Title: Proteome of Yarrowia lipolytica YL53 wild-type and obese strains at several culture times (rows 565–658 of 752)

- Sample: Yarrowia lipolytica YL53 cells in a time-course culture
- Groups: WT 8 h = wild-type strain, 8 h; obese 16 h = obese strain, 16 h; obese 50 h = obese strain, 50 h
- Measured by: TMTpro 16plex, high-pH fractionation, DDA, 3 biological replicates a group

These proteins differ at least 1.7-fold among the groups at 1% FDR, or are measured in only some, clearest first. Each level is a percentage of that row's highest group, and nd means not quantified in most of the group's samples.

- YALI_CBS10739_B005280.1 – Note:Similar to YHB1 Flavohemoprotein (Candida albicans (strain SC5314 / ATCC MYA-2876)): WT 8 h = 100, obese 16 h = 59, obese 50 h = 54
- YALI_CBS10739_A006610.1 – Note:Similar to RPS23A Small ribosomal subunit protein uS12A (Naumovozyma castellii): WT 8 h = 100, obese 16 h = 78, obese 50 h = 53
- YALI_CBS10739_F001710.1 – Note:Similar to SPAC24H6.02c Uncharacterized protein C24H6.02c (Schizosaccharomyces pombe (strain 972 / ATCC 24843)): WT 8 h = 100, obese 16 h = 85, obese 50 h = 56
- YALI_CBS10739_E005420.1 – Note:Similar to YALI0E13057g Arginine biosynthesis bifunctional protein ArgJ, mitochondrial (Yarrowia lipolytica (strain CLIB 122 / E 150)): WT 8 h = 100, obese 16 h = 82, obese 50 h = 57
- YALI_CBS10739_B000670.1 – Note:Protein of unknown function: WT 8 h = 56, obese 16 h = 60, obese 50 h = 100
- YALI_CBS10739_F003380.1 – Note:Similar to SPAC4G9.12 Probable gluconokinase (Schizosaccharomyces pombe (strain 972 / ATCC 24843)): WT 8 h = 100, obese 16 h = 75, obese 50 h = 56
- YALI_CBS10739_D009730.1 – Note:Similar to vps26 Vacuolar protein sorting-associated protein 26 (Schizosaccharomyces pombe (strain 972 / ATCC 24843)): WT 8 h = 57, obese 16 h = 76, obese 50 h = 100
- YALI_CBS10739_C011970.1 – Note:Similar to not2 General negative regulator of transcription subunit 2 (Schizosaccharomyces pombe (strain 972 / ATCC 24843)): WT 8 h = 100, obese 16 h = 86, obese 50 h = 51
- YALI_CBS10739_C001980.1 – Note:Similar to PCL7 PHO85 cyclin-7 (Saccharomyces cerevisiae (strain ATCC 204508 / S288c)): WT 8 h = 52, obese 16 h = 77, obese 50 h = 100
- YALI_CBS10739_C006570.1 – Note:Similar to NAF1 H/ACA ribonucleoprotein complex non-core subunit NAF1 (Saccharomyces cerevisiae (strain ATCC 204508 / S288c)): WT 8 h = 51, obese 16 h = 81, obese 50 h = 100
- YALI_CBS10739_F002170.1 – Note:Similar to RPO26 DNA-directed RNA polymerases I, II, and III subunit RPABC2 (Saccharomyces cerevisiae (strain ATCC 204508 / S288c)): WT 8 h = 100, obese 16 h = 76, obese 50 h = 54
- YALI_CBS10739_F000070.1 – Note:Protein of unknown function: WT 8 h = 58, obese 16 h = 51, obese 50 h = 100
- YALI_CBS10739_B005960.1 – Note:Similar to TIP41 Type 2A phosphatase activator TIP41 (Saccharomyces cerevisiae (strain ATCC 204508 / S288c)): WT 8 h = 51, obese 16 h = 55, obese 50 h = 100
- YALI_CBS10739_D004150.1 – Note:Similar to MRPL23 Large ribosomal subunit protein uL13m (Saccharomyces cerevisiae (strain ATCC 204508 / S288c)): WT 8 h = 100, obese 16 h = 73, obese 50 h = 56
- YALI_CBS10739_C000510.1 – Note:Similar to YALI0C01133g Vacuolar membrane protease (Yarrowia lipolytica (strain CLIB 122 / E 150)): WT 8 h = 58, obese 16 h = 54, obese 50 h = 100
- YALI_CBS10739_C008720.1 – Note:Similar to DNAJC21 DnaJ homolog subfamily C member 21 (Bos taurus): WT 8 h = 100, obese 16 h = 71, obese 50 h = 53
- YALI_CBS10739_E002880.1 – Note:Similar to TKL1 Transketolase (Kluyveromyces lactis (strain ATCC 8585 / CBS 2359 / DSM 70799 / NBRC 1267 / NRRL Y-1140 / WM37)): WT 8 h = 56, obese 16 h = 66, obese 50 h = 100
- YALI_CBS10739_D007760.1 – Note:Similar to nduf-6 Probable NADH dehydrogenase [ubiquinone] iron-sulfur protein 6, mitochondrial (Caenorhabditis elegans): WT 8 h = 100, obese 16 h = 65, obese 50 h = 48
- YALI_CBS10739_A004630.1 – Note:Protein of unknown function: WT 8 h = 83, obese 16 h = 100, obese 50 h = 46
- YALI_CBS10739_B003960.1 – Note:Similar to CSR1 Phosphatidylinositol transfer protein CSR1 (Eremothecium gossypii (strain ATCC 10895 / CBS 109.51 / FGSC 9923 / NRRL Y-1056)): WT 8 h = 63, obese 16 h = 56, obese 50 h = 100
- EXG1 – Note:Similar to EXG1 Glucan 1,3-beta-glucosidase (Yarrowia lipolytica (strain CLIB 122 / E 150)): WT 8 h = 55, obese 16 h = 65, obese 50 h = 100
- YALI_CBS10739_E014500.1 – Note:Similar to OYE3 NADPH dehydrogenase 3 (Saccharomyces cerevisiae (strain ATCC 204508 / S288c)): WT 8 h = 55, obese 16 h = 59, obese 50 h = 100
- YALI_CBS10739_E002320.1 – Note:Protein of unknown function: WT 8 h = 100, obese 16 h = 58, obese 50 h = 50
- YALI_CBS10739_F003990.1 – Note:Similar to dak2 Dihydroxyacetone kinase 2 (Schizosaccharomyces pombe (strain 972 / ATCC 24843)): WT 8 h = 52, obese 16 h = 53, obese 50 h = 100
- YALI_CBS10739_D001890.1 – Note:Protein of unknown function: WT 8 h = 100, obese 16 h = 59, obese 50 h = 45
- YALI_CBS10739_D001030.1 – Note:Similar to DCW1 Mannan endo-1,6-alpha-mannosidase DCW1 (Saccharomyces cerevisiae (strain ATCC 204508 / S288c)): WT 8 h = 100, obese 16 h = 50, obese 50 h = 62
- YALI_CBS10739_B001720.1 – Note:Similar to PHO88 SRP-independent targeting protein 3 (Saccharomyces cerevisiae (strain ATCC 204508 / S288c)): WT 8 h = 56, obese 16 h = 84, obese 50 h = 100
- YALI_CBS10739_E003260.1 – Note:Similar to CAR1 Arginase (Kluyveromyces lactis (strain ATCC 8585 / CBS 2359 / DSM 70799 / NBRC 1267 / NRRL Y-1140 / WM37)): WT 8 h = 100, obese 16 h = 57, obese 50 h = 61
- YALI_CBS10739_C010010.1 – Note:Similar to ATX1 Copper chaperone ATX1 (Saccharomyces cerevisiae (strain ATCC 204508 / S288c)): WT 8 h = 54, obese 16 h = 100, obese 50 h = 73
- YALI_CBS10739_C004300.1 – Note:Protein of unknown function: WT 8 h = 56, obese 16 h = 79, obese 50 h = 100
- YALI_CBS10739_D010800.1 – Note:Similar to RPB11 DNA-directed RNA polymerase II subunit RPB11 (Saccharomyces cerevisiae (strain ATCC 204508 / S288c)): WT 8 h = 100, obese 16 h = 65, obese 50 h = 55
- YALI_CBS10739_E000770.1 – Note:Protein of unknown function: WT 8 h = 96, obese 16 h = 100, obese 50 h = 51
- YALI_CBS10739_F007510.1 – Note:Similar to LAP3 Cysteine proteinase 1, mitochondrial (Saccharomyces cerevisiae (strain RM11-1a)): WT 8 h = 68, obese 16 h = 55, obese 50 h = 100
- YALI_CBS10739_C011370.1 – Note:Similar to DUS1 tRNA-dihydrouridine(16/17) synthase: WT 8 h = 100, obese 16 h = 76, obese 50 h = 48
- MZM1 – Note:Similar to MZM1 Mitochondrial zinc maintenance protein 1, mitochondrial (Yarrowia lipolytica (strain CLIB 122 / E 150)): WT 8 h = 100, obese 16 h = 89, obese 50 h = 54
- YALI_CBS10739_E016570.1 – Note:Protein of unknown function: WT 8 h = 51, obese 16 h = 65, obese 50 h = 100
- YALI_CBS10739_E015820.1 – Note:Protein of unknown function: WT 8 h = 54, obese 16 h = 79, obese 50 h = 100
- YALI_CBS10739_E016650.1 – Note:Similar to NIT2 Deaminated glutathione amidase (Saccharomyces cerevisiae (strain ATCC 204508 / S288c)): WT 8 h = 66, obese 16 h = 50, obese 50 h = 100
- YALI_CBS10739_E009310.1: WT 8 h = 100, obese 16 h = 80, obese 50 h = 56
- YALI_CBS10739_D001090.1 – Note:Protein of unknown function: WT 8 h = 52, obese 16 h = 55, obese 50 h = 100
- YALI_CBS10739_A000110.1 – Note:Similar to RBG1 Ribosome-interacting GTPase 1 (Saccharomyces cerevisiae (strain ATCC 204508 / S288c)): WT 8 h = 100, obese 16 h = 85, obese 50 h = 56
- YALI_CBS10739_E005560.1: WT 8 h = 100, obese 16 h = 66, obese 50 h = 54
- YALI_CBS10739_D007280.1 – Note:Similar to ARO2 Chorismate synthase ARO2 (Saccharomyces cerevisiae (strain ATCC 204508 / S288c)): WT 8 h = 99, obese 16 h = 100, obese 50 h = 58
- YALI_CBS10739_B003150.1 – Note:Similar to APD1 Actin patches distal protein 1 (Saccharomyces cerevisiae (strain ATCC 204508 / S288c)): WT 8 h = 72, obese 16 h = 100, obese 50 h = 55
- YALI_CBS10739_E006850.1 – Note:Similar to ccdc25 Coiled-coil domain-containing protein 25 (Danio rerio): WT 8 h = 100, obese 16 h = 85, obese 50 h = 54
- YALI_CBS10739_E004210.1 – Note:Similar to SPAC1B3.02c Transcription elongation factor 1 homolog (Schizosaccharomyces pombe (strain 972 / ATCC 24843)): WT 8 h = 82, obese 16 h = 100, obese 50 h = 47
- YALI_CBS10739_B001700.1 – Note:Similar to MPDU1 Mannose-P-dolichol utilization defect 1 protein (Cricetulus griseus): WT 8 h = 56, obese 16 h = 55, obese 50 h = 100
- YALI_CBS10739_D008810.1 – Note:Similar to PD_1892 Probable transporter PD_1892 (Xylella fastidiosa (strain Temecula1 / ATCC 700964)): WT 8 h = 49, obese 16 h = 72, obese 50 h = 100
- YALI_CBS10739_E004730.1 – Note:Similar to moxY FAD-binding monooxygenase moxY (Dothistroma septosporum): WT 8 h = 57, obese 16 h = 65, obese 50 h = 100
- YALI_CBS10739_C009450.1 – Note:Protein of unknown function: WT 8 h = 100, obese 16 h = 83, obese 50 h = 56
- YALI_CBS10739_C010810.1 – Note:Similar to HPA3 D-amino-acid N-acetyltransferase HPA3 (Saccharomyces cerevisiae (strain ATCC 204508 / S288c)): WT 8 h = 59, obese 16 h = 51, obese 50 h = 100
- YALI_CBS10739_E006950.1: WT 8 h = 67, obese 16 h = 58, obese 50 h = 100
- YALI_CBS10739_E013990.1 – Note:Protein of unknown function: WT 8 h = 100, obese 16 h = 69, obese 50 h = 50
- YALI_CBS10739_F007560.1 – Note:Similar to araE Arabinose-proton symporter (Klebsiella oxytoca): WT 8 h = 100, obese 16 h = 54, obese 50 h = 64
- YALI_CBS10739_A001650.1 – Note:Similar to SPBC646.07c Putative enoyl reductase C646.07c (Schizosaccharomyces pombe (strain 972 / ATCC 24843)): WT 8 h = 55, obese 16 h = 72, obese 50 h = 100
- YALI_CBS10739_F003810.1 – Note:Similar to BCK1 Serine/threonine-protein kinase BCK1/SLK1/SSP31 (Saccharomyces cerevisiae (strain ATCC 204508 / S288c)): WT 8 h = 100, obese 16 h = 67, obese 50 h = 47
- YALI_CBS10739_C009460.1 – Note:Similar to ras-2 Protein ras-2 (Neurospora crassa (strain ATCC 24698 / 74-OR23-1A / CBS 708.71 / DSM 1257 / FGSC 987)): WT 8 h = 55, obese 16 h = 62, obese 50 h = 100
- YALI_CBS10739_E015860.1 – Note:Similar to KIP2 Kinesin-like protein KIP2 (Eremothecium gossypii (strain ATCC 10895 / CBS 109.51 / FGSC 9923 / NRRL Y-1056)): WT 8 h = 100, obese 16 h = 92, obese 50 h = 55
- YALI_CBS10739_F003910.1 – Note:Similar to ARI1 NADPH-dependent aldehyde reductase ARI1 (Saccharomyces cerevisiae (strain ATCC 204508 / S288c)): WT 8 h = 61, obese 16 h = 55, obese 50 h = 100
- YALI_CBS10739_F008250.1 – Note:Protein of unknown function: WT 8 h = 100, obese 16 h = 89, obese 50 h = 56
- YALI_CBS10739_B002620.1 – Note:Protein of unknown function: WT 8 h = 100, obese 16 h = 78, obese 50 h = 56
- YALI_CBS10739_E015130.1 – Note:Similar to YKL069W Free methionine-R-sulfoxide reductase (Saccharomyces cerevisiae (strain ATCC 204508 / S288c)): WT 8 h = 100, obese 16 h = 62, obese 50 h = 56
- YALI_CBS10739_B002790.1 – Note:Similar to KRE6 Beta-glucan synthesis-associated protein KRE6 (Saccharomyces cerevisiae (strain ATCC 204508 / S288c)): WT 8 h = 96, obese 16 h = 100, obese 50 h = 56
- YALI_CBS10739_D010110.1 – Note:Similar to nuo-12 Acyl carrier protein, mitochondrial (Neurospora crassa (strain ATCC 24698 / 74-OR23-1A / CBS 708.71 / DSM 1257 / FGSC 987)): WT 8 h = 100, obese 16 h = 72, obese 50 h = 53
- YALI_CBS10739_F004450.1 – Note:Protein of unknown function: WT 8 h = 53, obese 16 h = 69, obese 50 h = 100
- YALI_CBS10739_F001030.1 – Note:Similar to USO1 Intracellular protein transport protein USO1 (Saccharomyces cerevisiae (strain ATCC 204508 / S288c)): WT 8 h = 70, obese 16 h = 100, obese 50 h = 57
- YALI_CBS10739_D003680.1 – Note:Protein of unknown function: WT 8 h = 51, obese 16 h = 74, obese 50 h = 100
- YALI_CBS10739_C009340.1 – Note:Similar to RSM26 Small ribosomal subunit protein mS42 (Saccharomyces cerevisiae (strain ATCC 204508 / S288c)): WT 8 h = 100, obese 16 h = 84, obese 50 h = 55
- YALI_CBS10739_C010000.1 – Note:Similar to sge1 Global transcription regulator sge1 (Verticillium dahliae (strain VdLs.17 / ATCC MYA-4575 / FGSC 10137)): WT 8 h = 57, obese 16 h = 64, obese 50 h = 100
- YALI_CBS10739_F001530.1 – Note:Similar to COX5A Cytochrome c oxidase subunit 5A, mitochondrial (Saccharomyces cerevisiae (strain ATCC 204508 / S288c)): WT 8 h = 100, obese 16 h = 51, obese 50 h = 55
- YALI_CBS10739_E005670.1 – Note:Similar to lsc1 CTD kinase subunit beta (Schizosaccharomyces pombe (strain 972 / ATCC 24843)): WT 8 h = 51, obese 16 h = 69, obese 50 h = 100
- YALI_CBS10739_E005400.1 – Note:Protein of unknown function: WT 8 h = 53, obese 16 h = 66, obese 50 h = 100
- YALI_CBS10739_D001620.1 – Note:Protein of unknown function: WT 8 h = 76, obese 16 h = 100, obese 50 h = 49
- YALI_CBS10739_D009580.1 – Note:Protein of unknown function: WT 8 h = 48, obese 16 h = 80, obese 50 h = 100
- YALI_CBS10739_A002790.1 – Note:Similar to TMS1 Membrane protein TMS1 (Saccharomyces cerevisiae (strain ATCC 204508 / S288c)): WT 8 h = 54, obese 16 h = 72, obese 50 h = 100
- YALI_CBS10739_C011030.1 – Note:Protein of unknown function: WT 8 h = 48, obese 16 h = 49, obese 50 h = 100
- YALI_CBS10739_D002160.1 – Note:Similar to AXL2 Axial budding pattern protein 2 (Saccharomyces cerevisiae (strain ATCC 204508 / S288c)): WT 8 h = 100, obese 16 h = 93, obese 50 h = 49
- YALI_CBS10739_E011880.1 – Note:Similar to RPL9B Large ribosomal subunit protein uL6 (Candida albicans (strain SC5314 / ATCC MYA-2876)): WT 8 h = 100, obese 16 h = 90, obese 50 h = 53
- FIP1 – Note:Similar to FIP1 Pre-mRNA polyadenylation factor FIP1 (Yarrowia lipolytica (strain CLIB 122 / E 150)): WT 8 h = 100, obese 16 h = 82, obese 50 h = 46
- YALI_CBS10739_C007490.1 – Note:Similar to ucp7 UBA domain-containing protein 7 (Schizosaccharomyces pombe (strain 972 / ATCC 24843)): WT 8 h = 100, obese 16 h = 78, obese 50 h = 58
- YALI_CBS10739_E009450.1 – Note:Similar to SCO1 Protein SCO1, mitochondrial (Saccharomyces cerevisiae (strain ATCC 204508 / S288c)): WT 8 h = 56, obese 16 h = 64, obese 50 h = 100
- YALI_CBS10739_E000540.1 – Note:Protein of unknown function: WT 8 h = 78, obese 16 h = 100, obese 50 h = 55
- YALI_CBS10739_A001560.1 – Note:Similar to DDP1 Diphosphoinositol polyphosphate phosphohydrolase DDP1 (Saccharomyces cerevisiae (strain ATCC 204508 / S288c)): WT 8 h = 79, obese 16 h = 100, obese 50 h = 54
- YALI_CBS10739_C002610.1 – Note:Protein of unknown function: WT 8 h = 53, obese 16 h = 64, obese 50 h = 100
- YALI_CBS10739_E017130.1 – Note:Similar to lsm7 U6 snRNA-associated Sm-like protein LSm7 (Schizosaccharomyces pombe (strain 972 / ATCC 24843)): WT 8 h = 100, obese 16 h = 73, obese 50 h = 56
- YALI_CBS10739_F003790.1 – Note:Similar to SPCC74.02c Cleavage and polyadenylation factor complex subunit C74.02c (Schizosaccharomyces pombe (strain 972 / ATCC 24843)): WT 8 h = 100, obese 16 h = 96, obese 50 h = 47
- YALI_CBS10739_E009750.1 – Note:Similar to SHR3 Secretory component protein SHR3 (Saccharomyces cerevisiae (strain ATCC 204508 / S288c)): WT 8 h = 50, obese 16 h = 68, obese 50 h = 100
- YALI_CBS10739_A000430.1 – Note:Similar to TMC1 AN1-type zinc finger protein TMC1 (Saccharomyces cerevisiae (strain ATCC 204508 / S288c)): WT 8 h = 100, obese 16 h = 65, obese 50 h = 53
- YALI_CBS10739_D010480.1 – Note:Similar to Sugct Succinyl-CoA:glutarate CoA-transferase (Mus musculus): WT 8 h = 100, obese 16 h = 64, obese 50 h = 56
- YALI_CBS10739_F006210.1 – Note:Similar to RIM15 Serine/threonine-protein kinase RIM15 (Saccharomyces cerevisiae (strain ATCC 204508 / S288c)): WT 8 h = 53, obese 16 h = 82, obese 50 h = 100
- YALI_CBS10739_E013400.2 – Note:Similar to SPAC19G12.05 Uncharacterized mitochondrial carrier C19G12.05 (Schizosaccharomyces pombe (strain 972 / ATCC 24843)): WT 8 h = 65, obese 16 h = 57, obese 50 h = 100
- YALI_CBS10739_A006270.1 – Note:Similar to YJR096W Uncharacterized oxidoreductase YJR096W (Saccharomyces cerevisiae (strain ATCC 204508 / S288c)): WT 8 h = 54, obese 16 h = 68, obese 50 h = 100
- RPS4 – Note:Similar to RPS4 Small ribosomal subunit protein eS4 (Yarrowia lipolytica (strain CLIB 122 / E 150)): WT 8 h = 100, obese 16 h = 96, obese 50 h = 56
- YALI_CBS10739_F007160.1 – Note:Protein of unknown function: WT 8 h = 66, obese 16 h = 57, obese 50 h = 100